# Triacylglycerol and diacylglycerol species in perigonadal white adipose tissue of mice lacking adipocyte HSL or ATGL

Neutral lipids were extracted from perigonadal white adipose tissue of mice in which hormone-sensitive lipase (HSL, gene Lipe) or adipose triglyceride lipase (ATGL, gene Pnpla2) had been deleted from adipocytes by tamoxifen-activated, adiponectin-promoter-driven Cre. Control littermates carried floxed alleles but no Cre. ATGL catalyses the first step of fat breakdown, cutting triacylglycerol to diacylglycerol, and HSL acts mainly on the resulting diacylglycerol. The study focuses on triacylglycerols that carry short- and medium-chain fatty acids such as butyrate, hexanoate and octanoate alongside the usual long-chain ones.

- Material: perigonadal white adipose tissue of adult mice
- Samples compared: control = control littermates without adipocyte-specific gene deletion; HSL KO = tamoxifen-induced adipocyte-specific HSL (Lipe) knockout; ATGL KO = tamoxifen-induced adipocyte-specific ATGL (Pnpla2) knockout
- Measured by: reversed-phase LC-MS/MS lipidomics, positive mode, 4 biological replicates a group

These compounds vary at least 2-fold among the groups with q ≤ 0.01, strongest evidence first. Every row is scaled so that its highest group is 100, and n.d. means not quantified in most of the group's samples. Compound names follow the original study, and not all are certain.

DG 16:0_18:0: control = 6, HSL KO = 100, ATGL KO = 3; DG 20:1_18:2: control = 4, HSL KO = 100, ATGL KO = 4; DG 18:2_18:2: control = 4, HSL KO = 100, ATGL KO = 4; DG 18:1_20:1: control = 5, HSL KO = 100, ATGL KO = 5; DG 18:1_20:3: control = 6, HSL KO = 100, ATGL KO = 4; DG 18:1_18:2: control = 5, HSL KO = 100, ATGL KO = 6; DG 18:1_18:1: control = 6, HSL KO = 100, ATGL KO = 6; DG 17:1_18:1: control = 13, HSL KO = 100, ATGL KO = 11; DG 16:0_18:1: control = 11, HSL KO = 100, ATGL KO = 11.
DG 17:1_18:2: control = 11, HSL KO = 100, ATGL KO = 11; DG 18:2_18:3: control = 10, HSL KO = 100, ATGL KO = 12; DG 15:0_18:1: control = 14, HSL KO = 100, ATGL KO = 14; DG 16:0_18:2: control = 13, HSL KO = 100, ATGL KO = 18; DG 16:0_22:6: control = 35, HSL KO = 100, ATGL KO = 15; DG 14:0_18:2: control = 17, HSL KO = 100, ATGL KO = 23; DG 16:0_18:3: control = 17, HSL KO = 100, ATGL KO = 27; DG 16:0_19:0: control = 26, HSL KO = 100, ATGL KO = 23; DG 16:0_16:1: control = 19, HSL KO = 100, ATGL KO = 20.
DG 16:1_18:2: control = 19, HSL KO = 100, ATGL KO = 20; TG 18:1_18:2_22:4: control = 55, HSL KO = 100, ATGL KO = 19; TG 18:0_18:1_22:6: control = 83, HSL KO = 100, ATGL KO = 18; TG 18:1_18:2_22:6: control = 79, HSL KO = 100, ATGL KO = 17; TG 4:0_16:0_22:6: control = 84, HSL KO = 100, ATGL KO = 24; DG 16:1_18:3: control = 23, HSL KO = 100, ATGL KO = 27; TG 4:0_16:0_16:1: control = 65, HSL KO = 25, ATGL KO = 100; TG 18:2_18:2_22:6: control = 70, HSL KO = 100, ATGL KO = 18; TG 16:1_18:1_22:6: control = 87, HSL KO = 100, ATGL KO = 22.
TG 4:0_14:0_18:3: control = 90, HSL KO = 17, ATGL KO = 100; TG 8:0_16:0_18:1: control = 74, HSL KO = 28, ATGL KO = 100; TG 6:0_16:0_18:1: control = 77, HSL KO = 29, ATGL KO = 100; TG 16:0_18:1_22:6: control = 96, HSL KO = 100, ATGL KO = 23; TG 6:0_16:0_16:1: control = 65, HSL KO = 27, ATGL KO = 100; TG 5:0_16:0_16:0: control = 54, HSL KO = 26, ATGL KO = 100; DG 18:0_20:4: control = 57, HSL KO = 100, ATGL KO = 24; TG 6:0_16:1_18:2: control = 64, HSL KO = 28, ATGL KO = 100; TG 6:0_16:0_16:0: control = 71, HSL KO = 31, ATGL KO = 100.
TG 16:0_16:0_22:6: control = 100, HSL KO = 100, ATGL KO = 30; TG 4:0_16:0_18:3: control = 68, HSL KO = 36, ATGL KO = 100; TG 14:0_16:0_22:6: control = 100, HSL KO = 91, ATGL KO = 33; DG 16:0_14:1: control = 31, HSL KO = 100, ATGL KO = 38; TG 14:0_16:1_18:3: control = 60, HSL KO = 35, ATGL KO = 100; TG 16:0_16:1_22:6: control = 100, HSL KO = 77, ATGL KO = 27; TG 10:0_16:0_18:2: control = 67, HSL KO = 36, ATGL KO = 100; TG 8:0_16:1_18:1: control = 79, HSL KO = 39, ATGL KO = 100; TG 10:0_14:0_16:0: control = 75, HSL KO = 33, ATGL KO = 100.
TG 16:0_12:1_18:3: control = 97, HSL KO = 27, ATGL KO = 100; TG 16:1_18:2_22:6: control = 100, HSL KO = 84, ATGL KO = 26; TG 16:0_18:3_22:6: control = 100, HSL KO = 84, ATGL KO = 29; TG 4:0_14:0_16:0: control = 80, HSL KO = 38, ATGL KO = 100; TG 8:0_16:0_18:0: control = 63, HSL KO = 34, ATGL KO = 100; TG 16:0_16:1_16:3: control = 75, HSL KO = 38, ATGL KO = 100; TG 12:0_16:1_18:1: control = 68, HSL KO = 37, ATGL KO = 100; TG 6:0_14:0_16:0: control = 86, HSL KO = 37, ATGL KO = 100; TG 4:0_18:1_20:4: control = 100, HSL KO = 89, ATGL KO = 38.
TG 10:0_16:0_18:1: control = 71, HSL KO = 39, ATGL KO = 100; TG 10:0_16:1_18:1: control = 80, HSL KO = 32, ATGL KO = 100; TG 5:0_16:0_18:2: control = 60, HSL KO = 41, ATGL KO = 100; TG 8:0_18:1_18:2: control = 93, HSL KO = 47, ATGL KO = 100; TG 4:0_18:2_20:4: control = 100, HSL KO = 71, ATGL KO = 44; TG 16:1_16:1_18:3: control = 65, HSL KO = 42, ATGL KO = 100; TG 4:0_18:0_18:1: control = 100, HSL KO = 47, ATGL KO = 75; TG 5:0_16:0_16:1: control = 73, HSL KO = 38, ATGL KO = 100; TG 6:0_18:2_18:3: control = 76, HSL KO = 45, ATGL KO = 100.
TG 12:0_16:0_18:2: control = 67, HSL KO = 49, ATGL KO = 100; DG 16:1_16:1: control = 37, HSL KO = 100, ATGL KO = 50; TG 14:1_16:1_18:2: control = 73, HSL KO = 34, ATGL KO = 100; TG 16:0_18:0_24:0: control = 55, HSL KO = 100, ATGL KO = 47; TG 14:0_16:0_16:1: control = 72, HSL KO = 47, ATGL KO = 100; TG 18:1_18:2_20:4: control = 90, HSL KO = 100, ATGL KO = 47.

Diacylglycerols reach their highest levels in HSL-deficient tissue, as expected when the second lipolytic step is blocked, and are similarly low in control and ATGL-deficient tissue. Triacylglycerols containing butyrate (4:0), hexanoate (6:0), octanoate (8:0) or decanoate (10:0) mostly peak in ATGL-deficient tissue, while several docosahexaenoate (22:6)-containing species peak in HSL-deficient tissue. Fatty acid assignments come from fragmentation spectra and do not resolve positional isomers.